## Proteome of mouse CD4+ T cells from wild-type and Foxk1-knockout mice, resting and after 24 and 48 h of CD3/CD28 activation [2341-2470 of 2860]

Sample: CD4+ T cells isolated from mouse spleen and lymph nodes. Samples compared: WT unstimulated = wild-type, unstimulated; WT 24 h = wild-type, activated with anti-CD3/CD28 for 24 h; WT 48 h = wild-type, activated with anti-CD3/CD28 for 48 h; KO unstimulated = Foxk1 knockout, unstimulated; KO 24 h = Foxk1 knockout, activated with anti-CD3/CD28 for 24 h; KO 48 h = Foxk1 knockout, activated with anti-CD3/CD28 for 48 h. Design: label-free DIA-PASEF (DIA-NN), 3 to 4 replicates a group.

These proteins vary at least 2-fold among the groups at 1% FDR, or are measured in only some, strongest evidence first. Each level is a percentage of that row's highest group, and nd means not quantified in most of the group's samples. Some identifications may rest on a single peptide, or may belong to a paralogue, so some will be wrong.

Alpha-N-acetylneuraminide alpha-2,8-sialyltransferase (St8sia1) | WT unstimulated = 57, WT 24 h = 100, WT 48 h = 37, KO unstimulated = 44, KO 24 h = 70, KO 48 h = 37
Macrophage mannose receptor 1 (Mrc1) | WT unstimulated = 65, WT 24 h = nd, WT 48 h = nd, KO unstimulated = 100, KO 24 h = 38, KO 48 h = nd
Protein kish-A (Tmem167a) | WT unstimulated = 33, WT 24 h = 64, WT 48 h = 58, KO unstimulated = 42, KO 24 h = 68, KO 48 h = 100
PHD finger protein 19 (Phf19) | WT unstimulated = nd, WT 24 h = 59, WT 48 h = 100, KO unstimulated = nd, KO 24 h = 35, KO 48 h = 84
Uncharacterized membrane protein C3orf80 homolog (E9Q0B3) | WT unstimulated = nd, WT 24 h = 100, WT 48 h = 62, KO unstimulated = nd, KO 24 h = 62, KO 48 h = 38
Latexin (Lxn) | WT unstimulated = 100, WT 24 h = 50, WT 48 h = 64, KO unstimulated = 78, KO 24 h = 42, KO 48 h = 76
Cell division cycle-associated protein 3 (Cdca3) | WT unstimulated = nd, WT 24 h = 49, WT 48 h = 100, KO unstimulated = nd, KO 24 h = 40, KO 48 h = 86
Small ribosomal subunit protein eS27-like (Rps27l) | WT unstimulated = 34, WT 24 h = 43, WT 48 h = 100, KO unstimulated = 30, KO 24 h = 34, KO 48 h = 62
Sodium-coupled neutral amino acid symporter 1 (Slc38a1) | WT unstimulated = 52, WT 24 h = 92, WT 48 h = 100, KO unstimulated = 50, KO 24 h = 70, KO 48 h = 100
1-acyl-sn-glycerol-3-phosphate acyltransferase delta (Agpat4) | WT unstimulated = 51, WT 24 h = 44, WT 48 h = 60, KO unstimulated = 77, KO 24 h = 58, KO 48 h = 100
DENN domain-containing protein 1B (Dennd1b) | WT unstimulated = 100, WT 24 h = 52, WT 48 h = 44, KO unstimulated = 69, KO 24 h = 46, KO 48 h = 38
Alpha-S2-casein-like B (Csn1s2b) | WT unstimulated = 100, WT 24 h = 67, WT 48 h = 48, KO unstimulated = 92, KO 24 h = 78, KO 48 h = 46
Protein N-lysine methyltransferase METTL21A (Mettl21A) | WT unstimulated = 36, WT 24 h = 85, WT 48 h = 91, KO unstimulated = 74, KO 24 h = 100, KO 48 h = 67
ELL-associated factor 1 (Eaf1) | WT unstimulated = 56, WT 24 h = 99, WT 48 h = 100, KO unstimulated = 46, KO 24 h = 79, KO 48 h = 97
ATR-interacting protein (Atrip) | WT unstimulated = 54, WT 24 h = 56, WT 48 h = 99, KO unstimulated = 47, KO 24 h = 57, KO 48 h = 100
Protein BANP (Banp) | WT unstimulated = 90, WT 24 h = 57, WT 48 h = 42, KO unstimulated = 100, KO 24 h = 71, KO 48 h = 54
Myeloid/lymphoid or mixed-lineage leukemia (Mllt6) | WT unstimulated = 100, WT 24 h = 40, WT 48 h = 40, KO unstimulated = 60, KO 24 h = 27, KO 48 h = 52
Anaphase-promoting complex subunit 15 (Anapc15) | WT unstimulated = nd, WT 24 h = 30, WT 48 h = 100, KO unstimulated = nd, KO 24 h = 43, KO 48 h = 85
Tetratricopeptide repeat protein 23-like (Ttc23l) | WT unstimulated = 36, WT 24 h = 88, WT 48 h = 87, KO unstimulated = 83, KO 24 h = 43, KO 48 h = 100
F-box only protein 33 (Fbxo33) | WT unstimulated = 42, WT 24 h = 62, WT 48 h = 100, KO unstimulated = 35, KO 24 h = 60, KO 48 h = 67
Reduced folate transporter (Slc19a1) | WT unstimulated = nd, WT 24 h = 72, WT 48 h = 100, KO unstimulated = nd, KO 24 h = 52, KO 48 h = 80
Folylpolyglutamate synthase, mitochondrial (Fpgs) | WT unstimulated = 56, WT 24 h = 85, WT 48 h = 98, KO unstimulated = 44, KO 24 h = 83, KO 48 h = 100
Oxidoreductase NAD-binding domain-containing protein 1 (Oxnad1) | WT unstimulated = 41, WT 24 h = 56, WT 48 h = 100, KO unstimulated = nd, KO 24 h = 36, KO 48 h = 95
Protein UXT (Uxt) | WT unstimulated = 37, WT 24 h = 95, WT 48 h = 83, KO unstimulated = 48, KO 24 h = 100, KO 48 h = 90
DnaJ homolog subfamily A member 4 (Dnaja4) | WT unstimulated = 100, WT 24 h = 49, WT 48 h = 41, KO unstimulated = 78, KO 24 h = 58, KO 48 h = 44
U6 snRNA-associated Sm-like protein LSm8 (Lsm8) | WT unstimulated = 100, WT 24 h = 82, WT 48 h = 35, KO unstimulated = 80, KO 24 h = 88, KO 48 h = 54
Serine/threonine-protein kinase pim-1 (Pim1) | WT unstimulated = nd, WT 24 h = 82, WT 48 h = 47, KO unstimulated = nd, KO 24 h = 100, KO 48 h = 57
Prolargin (Prelp) | WT unstimulated = 66, WT 24 h = nd, WT 48 h = nd, KO unstimulated = 100, KO 24 h = 35, KO 48 h = 28
BRD4-interacting chromatin-remodeling complex-associated protein (Bicra) | WT unstimulated = 87, WT 24 h = 56, WT 48 h = 47, KO unstimulated = 100, KO 24 h = 66, KO 48 h = 50
Transport and Golgi organization 2 homolog (Tango2) | WT unstimulated = 100, WT 24 h = 42, WT 48 h = nd, KO unstimulated = 87, KO 24 h = 42, KO 48 h = nd
L-xylulose reductase (Dcxr) | WT unstimulated = 76, WT 24 h = 40, WT 48 h = 54, KO unstimulated = 100, KO 24 h = 53, KO 48 h = 55
SUMO-interacting motif-containing protein 1 (Simc1) | WT unstimulated = 38, WT 24 h = 85, WT 48 h = 100, KO unstimulated = 40, KO 24 h = 65, KO 48 h = 89
GPN-loop GTPase 1 (Gpn1) | WT unstimulated = 46, WT 24 h = 99, WT 48 h = 96, KO unstimulated = 65, KO 24 h = 98, KO 48 h = 100
Mitochondrial import inner membrane translocase subunit Tim23 (Timm23) | WT unstimulated = 46, WT 24 h = 99, WT 48 h = 75, KO unstimulated = 40, KO 24 h = 88, KO 48 h = 100
Charged multivesicular body protein 1a (Chmp1a) | WT unstimulated = 83, WT 24 h = 63, WT 48 h = 55, KO unstimulated = 100, KO 24 h = 52, KO 48 h = 45
Legumain (Lgmn) | WT unstimulated = 94, WT 24 h = 43, WT 48 h = 40, KO unstimulated = 100, KO 24 h = 54, KO 48 h = 50
Palmitoyltransferase ZDHHC17 (Zdhhc17) | WT unstimulated = 100, WT 24 h = 79, WT 48 h = 46, KO unstimulated = 89, KO 24 h = 88, KO 48 h = 54
Neugrin (Ngrn) | WT unstimulated = 56, WT 24 h = 69, WT 48 h = 100, KO unstimulated = 39, KO 24 h = 67, KO 48 h = 81
Mitochondrial genome maintenance exonuclease 1 (Mgme1) | WT unstimulated = nd, WT 24 h = 40, WT 48 h = 99, KO unstimulated = nd, KO 24 h = 46, KO 48 h = 100
UPF0547 protein C16orf87 homolog (Q9CR55) | WT unstimulated = 67, WT 24 h = 68, WT 48 h = 100, KO unstimulated = 59, KO 24 h = 44, KO 48 h = 96
Dol-P-Glc:Glc(2)Man(9)GlcNAc(2)-PP-Dol alpha-1,2-glucosyltransferase (Alg10b) | WT unstimulated = 71, WT 24 h = 62, WT 48 h = 43, KO unstimulated = 100, KO 24 h = 61, KO 48 h = 54
FYVE and coiled-coil domain-containing protein 1 (Fyco1) | WT unstimulated = 93, WT 24 h = 64, WT 48 h = 54, KO unstimulated = 100, KO 24 h = 76, KO 48 h = 48
Homeobox-containing protein 1 (Hmbox1) | WT unstimulated = 85, WT 24 h = 52, WT 48 h = 39, KO unstimulated = 100, KO 24 h = 68, KO 48 h = 44
Ubiquitin-conjugating enzyme E2 T (Ube2t) | WT unstimulated = nd, WT 24 h = 68, WT 48 h = 100, KO unstimulated = nd, KO 24 h = 52, KO 48 h = 97
Myosin-10 (Myh10) | WT unstimulated = 55, WT 24 h = 39, WT 48 h = 100, KO unstimulated = 45, KO 24 h = 48, KO 48 h = 48
14-3-3 protein theta (Ywhaq) | WT unstimulated = 79, WT 24 h = 66, WT 48 h = 100, KO unstimulated = 70, KO 24 h = 47, KO 48 h = 95
Kinesin-like protein (Kifc5b) | WT unstimulated = 63, WT 24 h = 50, WT 48 h = 100, KO unstimulated = 52, KO 24 h = 45, KO 48 h = 65
Lipoyl synthase, mitochondrial (Lias) | WT unstimulated = 48, WT 24 h = 78, WT 48 h = 100, KO unstimulated = 58, KO 24 h = 80, KO 48 h = 95
Transmembrane protein 205 (Tmem205) | WT unstimulated = 64, WT 24 h = 32, WT 48 h = 38, KO unstimulated = 100, KO 24 h = 50, KO 48 h = 35
AHNAK nucleoprotein 2 (Ahnak2) | WT unstimulated = 73, WT 24 h = 31, WT 48 h = nd, KO unstimulated = 100, KO 24 h = 50, KO 48 h = nd
tRNA-dihydrouridine(20) synthase [NAD(P)+]-like (Dus2) | WT unstimulated = 29, WT 24 h = 67, WT 48 h = 100, KO unstimulated = 44, KO 24 h = 57, KO 48 h = 78
Small kinetochore-associated protein (Knstrn) | WT unstimulated = nd, WT 24 h = 54, WT 48 h = 96, KO unstimulated = nd, KO 24 h = 48, KO 48 h = 100
Cathepsin E (Ctse) | WT unstimulated = 100, WT 24 h = 41, WT 48 h = nd, KO unstimulated = 92, KO 24 h = 47, KO 48 h = nd
Catechol O-methyltransferase domain-containing protein 1 (Comtd1) | WT unstimulated = 60, WT 24 h = 66, WT 48 h = 100, KO unstimulated = 47, KO 24 h = 66, KO 48 h = 99
Schlafen family member 9 (Slfn9) | WT unstimulated = 49, WT 24 h = 46, WT 48 h = 100, KO unstimulated = 56, KO 24 h = 32, KO 48 h = 84
Protein SCAI (Scai) | WT unstimulated = 75, WT 24 h = 56, WT 48 h = 44, KO unstimulated = 100, KO 24 h = 63, KO 48 h = 49
Protoheme IX farnesyltransferase, mitochondrial (Cox10) | WT unstimulated = 38, WT 24 h = 80, WT 48 h = 99, KO unstimulated = nd, KO 24 h = 76, KO 48 h = 100
Aldo-keto reductase family 1 member B7 (Akr1b7) | WT unstimulated = 80, WT 24 h = 66, WT 48 h = 36, KO unstimulated = 100, KO 24 h = 81, KO 48 h = 50
Arginase-1 (Arg1) | WT unstimulated = 100, WT 24 h = 67, WT 48 h = 44, KO unstimulated = 54, KO 24 h = 48, KO 48 h = 31
DNA oxidative demethylase ALKBH2 (Alkbh2) | WT unstimulated = nd, WT 24 h = 46, WT 48 h = 100, KO unstimulated = nd, KO 24 h = 72, KO 48 h = 89
Peroxynitrite isomerase THAP4 (Thap4) | WT unstimulated = 53, WT 24 h = 74, WT 48 h = 80, KO unstimulated = 36, KO 24 h = 100, KO 48 h = 79
Small ribosomal subunit protein mS37 (Chchd1) | WT unstimulated = 43, WT 24 h = 66, WT 48 h = 94, KO unstimulated = 56, KO 24 h = 57, KO 48 h = 100
Transcriptional activator protein Pur-alpha (Pura) | WT unstimulated = 100, WT 24 h = 72, WT 48 h = 49, KO unstimulated = 84, KO 24 h = 75, KO 48 h = 48
Breast cancer type 2 susceptibility protein homolog (Brca2) | WT unstimulated = nd, WT 24 h = 55, WT 48 h = 100, KO unstimulated = nd, KO 24 h = 41, KO 48 h = 92
UPF0449 protein C19orf25 homolog (Q9D7E4) | WT unstimulated = 32, WT 24 h = 93, WT 48 h = 89, KO unstimulated = 38, KO 24 h = 80, KO 48 h = 100
Retinoid-inducible serine carboxypeptidase (Scpep1) | WT unstimulated = 80, WT 24 h = 44, WT 48 h = 100, KO unstimulated = 72, KO 24 h = 34, KO 48 h = 89
Transcriptional repressor CTCF (Ctcf) | WT unstimulated = 100, WT 24 h = 64, WT 48 h = 69, KO unstimulated = 86, KO 24 h = 48, KO 48 h = 67
Cytochrome c oxidase subunit 5A, mitochondrial (Cox5a) | WT unstimulated = 84, WT 24 h = 61, WT 48 h = 45, KO unstimulated = 100, KO 24 h = 66, KO 48 h = 58
Receptor-type tyrosine-protein phosphatase beta (Ptprb) | WT unstimulated = 91, WT 24 h = 59, WT 48 h = 42, KO unstimulated = 100, KO 24 h = nd, KO 48 h = 61
SAP domain-containing ribonucleoprotein (Sarnp) | WT unstimulated = 100, WT 24 h = 58, WT 48 h = 62, KO unstimulated = 96, KO 24 h = 53, KO 48 h = 49
Vacuolar ATPase assembly protein VMA12 (Vma12) | WT unstimulated = 47, WT 24 h = 100, WT 48 h = 87, KO unstimulated = 56, KO 24 h = 90, KO 48 h = 83
Succinate--CoA ligase [ADP-forming] subunit beta, mitochondrial (Sucla2) | WT unstimulated = 81, WT 24 h = 69, WT 48 h = 49, KO unstimulated = 100, KO 24 h = 68, KO 48 h = 56
Methylcytosine dioxygenase TET3 (Tet3) | WT unstimulated = 44, WT 24 h = 54, WT 48 h = 100, KO unstimulated = 49, KO 24 h = 44, KO 48 h = 79
Prolyl 3-hydroxylase OGFOD1 (Ogfod1) | WT unstimulated = 62, WT 24 h = 93, WT 48 h = 85, KO unstimulated = 43, KO 24 h = 69, KO 48 h = 100
Piezo-type mechanosensitive ion channel component 1 (Piezo1) | WT unstimulated = nd, WT 24 h = 43, WT 48 h = 85, KO unstimulated = nd, KO 24 h = 39, KO 48 h = 100
Shootin-1 (Shtn1) | WT unstimulated = 55, WT 24 h = 39, WT 48 h = 51, KO unstimulated = 100, KO 24 h = nd, KO 48 h = nd
Mitochondrial import inner membrane translocase subunit Tim8 B (Timm8b) | WT unstimulated = 41, WT 24 h = 61, WT 48 h = 100, KO unstimulated = nd, KO 24 h = nd, KO 48 h = 86
Synaptophysin-like protein 1 (Sypl1) | WT unstimulated = 100, WT 24 h = 58, WT 48 h = 79, KO unstimulated = 82, KO 24 h = 46, KO 48 h = 73
Protein phosphatase Slingshot homolog 1 (Ssh1) | WT unstimulated = 74, WT 24 h = 61, WT 48 h = nd, KO unstimulated = 100, KO 24 h = 66, KO 48 h = 37
Lysosomal acid phosphatase (Acp2) | WT unstimulated = 57, WT 24 h = 35, WT 48 h = 53, KO unstimulated = 100, KO 24 h = 52, KO 48 h = 51
Nuclear receptor-binding factor 2 (Nrbf2) | WT unstimulated = 100, WT 24 h = 45, WT 48 h = 53, KO unstimulated = 61, KO 24 h = 53, KO 48 h = 53
Homologous recombination OB-fold protein (Hrob) | WT unstimulated = nd, WT 24 h = 51, WT 48 h = 100, KO unstimulated = nd, KO 24 h = 49, KO 48 h = 88
Motile sperm domain-containing protein 2 (Mospd2) | WT unstimulated = 69, WT 24 h = 58, WT 48 h = 55, KO unstimulated = 100, KO 24 h = 58, KO 48 h = 46
Adenylate kinase isoenzyme 6 (Ak6) | WT unstimulated = 60, WT 24 h = 100, WT 48 h = 81, KO unstimulated = 39, KO 24 h = 94, KO 48 h = 92
E3 ubiquitin-protein ligase KCMF1 (Kcmf1) | WT unstimulated = 69, WT 24 h = 76, WT 48 h = 100, KO unstimulated = 49, KO 24 h = 64, KO 48 h = 94
Fanconi anemia group A protein homolog (Fanca) | WT unstimulated = nd, WT 24 h = 71, WT 48 h = 100, KO unstimulated = nd, KO 24 h = 49, KO 48 h = 83
Plexin-B2 (Plxnb2) | WT unstimulated = 76, WT 24 h = 44, WT 48 h = 37, KO unstimulated = 100, KO 24 h = 57, KO 48 h = 43
Protein Niban 2 (Niban2) | WT unstimulated = 78, WT 24 h = 63, WT 48 h = 37, KO unstimulated = 100, KO 24 h = 79, KO 48 h = 55
MLV-related proviral Env polyprotein (P10404) | WT unstimulated = 100, WT 24 h = 50, WT 48 h = 52, KO unstimulated = 64, KO 24 h = 40, KO 48 h = 42
Ubiquitin-like modifier-activating enzyme 5 (Uba5) | WT unstimulated = 86, WT 24 h = 58, WT 48 h = 49, KO unstimulated = 100, KO 24 h = 61, KO 48 h = 54
tRNA methyltransferase 10 homolog A (Trmt10a) | WT unstimulated = 60, WT 24 h = 62, WT 48 h = 100, KO unstimulated = 49, KO 24 h = 58, KO 48 h = 84
Myristoylated alanine-rich C-kinase substrate (Marcks) | WT unstimulated = 51, WT 24 h = 47, WT 48 h = 100, KO unstimulated = 99, KO 24 h = 47, KO 48 h = 64
Immunoglobulin kappa chain variable 8-27 (Igkv8-27) | WT unstimulated = 88, WT 24 h = 31, WT 48 h = nd, KO unstimulated = 100, KO 24 h = 43, KO 48 h = nd
Golgi to ER traffic protein 4 homolog (Get4) | WT unstimulated = 50, WT 24 h = 71, WT 48 h = 100, KO unstimulated = 47, KO 24 h = 61, KO 48 h = 99
Bromodomain and PHD finger-containing protein 3 (Brpf3) | WT unstimulated = 82, WT 24 h = 34, WT 48 h = 45, KO unstimulated = 100, KO 24 h = 44, KO 48 h = 39
Mediator of RNA polymerase II transcription subunit 22 (Med22) | WT unstimulated = 39, WT 24 h = 79, WT 48 h = 86, KO unstimulated = 61, KO 24 h = 59, KO 48 h = 100
TBC domain-containing protein kinase-like protein (Tbck) | WT unstimulated = 100, WT 24 h = 70, WT 48 h = 46, KO unstimulated = 89, KO 24 h = 79, KO 48 h = 59
Zinc finger protein 319 (Znf319) | WT unstimulated = 76, WT 24 h = 44, WT 48 h = 36, KO unstimulated = 100, KO 24 h = 51, KO 48 h = 32
AP-1 complex subunit sigma-2 (Ap1s2) | WT unstimulated = 100, WT 24 h = 58, WT 48 h = nd, KO unstimulated = 96, KO 24 h = 55, KO 48 h = 45
Thromboxane A2 receptor (Tbxa2r) | WT unstimulated = 100, WT 24 h = 43, WT 48 h = nd, KO unstimulated = 94, KO 24 h = 52, KO 48 h = nd
Citrate synthase, mitochondrial (Cs) | WT unstimulated = 98, WT 24 h = 71, WT 48 h = 49, KO unstimulated = 100, KO 24 h = 68, KO 48 h = 67
Guanine nucleotide-binding protein subunit beta-4 (Gnb4) | WT unstimulated = 100, WT 24 h = 55, WT 48 h = 44, KO unstimulated = 90, KO 24 h = 55, KO 48 h = 64
Transmembrane protein 177 (Tmem177) | WT unstimulated = 27, WT 24 h = nd, WT 48 h = 88, KO unstimulated = nd, KO 24 h = nd, KO 48 h = 100
RWD domain-containing protein 1 (Rwdd1) | WT unstimulated = 85, WT 24 h = 96, WT 48 h = 100, KO unstimulated = 37, KO 24 h = 91, KO 48 h = 89
Src kinase-associated phosphoprotein 2 (Skap2) | WT unstimulated = 74, WT 24 h = 54, WT 48 h = 54, KO unstimulated = 100, KO 24 h = 57, KO 48 h = 47
Mitochondrial pyruvate carrier 1 (Mpc1) | WT unstimulated = 82, WT 24 h = 74, WT 48 h = 36, KO unstimulated = 100, KO 24 h = 66, KO 48 h = 62
Homeobox protein TGIF2 (Tgif2) | WT unstimulated = 41, WT 24 h = 87, WT 48 h = 72, KO unstimulated = 49, KO 24 h = 100, KO 48 h = 68
Ubiquitin carboxyl-terminal hydrolase MINDY-3 (Mindy3) | WT unstimulated = 59, WT 24 h = 76, WT 48 h = 99, KO unstimulated = 49, KO 24 h = 53, KO 48 h = 100
Mitogen-activated protein kinase 9 (Mapk9) | WT unstimulated = 100, WT 24 h = 72, WT 48 h = 48, KO unstimulated = 87, KO 24 h = 68, KO 48 h = 58
Plasma protease C1 inhibitor (Serping1) | WT unstimulated = nd, WT 24 h = 57, WT 48 h = nd, KO unstimulated = nd, KO 24 h = 100, KO 48 h = 37
Protein FAM162A (Fam162a) | WT unstimulated = 42, WT 24 h = 89, WT 48 h = 100, KO unstimulated = 53, KO 24 h = 73, KO 48 h = 87
RIKEN cDNA 1110065P20 gene (1110065P20Rik) | WT unstimulated = 39, WT 24 h = 100, WT 48 h = 91, KO unstimulated = nd, KO 24 h = 66, KO 48 h = 82
Pregnancy zone protein (Pzp) | WT unstimulated = 34, WT 24 h = 73, WT 48 h = 40, KO unstimulated = 100, KO 24 h = 84, KO 48 h = 44
CD177 antigen (Cd177) | WT unstimulated = 41, WT 24 h = nd, WT 48 h = nd, KO unstimulated = 100, KO 24 h = nd, KO 48 h = nd
NADH-ubiquinone oxidoreductase 75 kDa subunit, mitochondrial (Ndufs1) | WT unstimulated = 84, WT 24 h = 61, WT 48 h = 49, KO unstimulated = 100, KO 24 h = 60, KO 48 h = 51
Zinc finger transcription factor Trps1 (Trps1) | WT unstimulated = 42, WT 24 h = 49, WT 48 h = 100, KO unstimulated = 42, KO 24 h = 55, KO 48 h = 92
N-glycosylase/DNA lyase (Ogg1) | WT unstimulated = 80, WT 24 h = 59, WT 48 h = 51, KO unstimulated = 100, KO 24 h = 65, KO 48 h = 46
Solute carrier family 41 member 3 (Slc41a3) | WT unstimulated = 66, WT 24 h = 34, WT 48 h = nd, KO unstimulated = 100, KO 24 h = 45, KO 48 h = nd
WD repeat and FYVE domain-containing protein 2 (Wdfy2) | WT unstimulated = 89, WT 24 h = 58, WT 48 h = 50, KO unstimulated = 100, KO 24 h = 71, KO 48 h = 41
GPI ethanolamine phosphate transferase 3, catalytic subunit (Pigo) | WT unstimulated = 96, WT 24 h = 73, WT 48 h = 50, KO unstimulated = 100, KO 24 h = 74, KO 48 h = 48
Transmembrane protein 131-like (Tmem131l) | WT unstimulated = 45, WT 24 h = 97, WT 48 h = 78, KO unstimulated = 44, KO 24 h = 100, KO 48 h = 91
Transcription factor Gibbin (Ahdc1) | WT unstimulated = 86, WT 24 h = 51, WT 48 h = 57, KO unstimulated = 100, KO 24 h = 49, KO 48 h = 54
Dihydropyrimidinase-related protein 4 (Dpysl4) | WT unstimulated = 93, WT 24 h = 70, WT 48 h = 59, KO unstimulated = 100, KO 24 h = 79, KO 48 h = 31
Reticulon-4 (Rtn4) | WT unstimulated = 62, WT 24 h = 45, WT 48 h = 57, KO unstimulated = 100, KO 24 h = 59, KO 48 h = 49
Bromo adjacent homology domain-containing 1 protein (Bahd1) | WT unstimulated = 100, WT 24 h = 55, WT 48 h = 46, KO unstimulated = 89, KO 24 h = 66, KO 48 h = 48
Cytospin-A (Specc1l) | WT unstimulated = 39, WT 24 h = 68, WT 48 h = 100, KO unstimulated = 46, KO 24 h = 69, KO 48 h = 86
Membrane magnesium transporter 2 (Mmgt2) | WT unstimulated = 33, WT 24 h = 64, WT 48 h = 87, KO unstimulated = 39, KO 24 h = 96, KO 48 h = 100
Kyphoscoliosis peptidase (Ky) | WT unstimulated = nd, WT 24 h = 64, WT 48 h = 39, KO unstimulated = nd, KO 24 h = 100, KO 48 h = 29
Nuclear factor 1 C-type (Nfic) | WT unstimulated = 89, WT 24 h = 44, WT 48 h = nd, KO unstimulated = 100, KO 24 h = nd, KO 48 h = nd
Peptidyl-prolyl cis-trans isomerase FKBP11 (Fkbp11) | WT unstimulated = 99, WT 24 h = 39, WT 48 h = 71, KO unstimulated = 100, KO 24 h = 42, KO 48 h = 39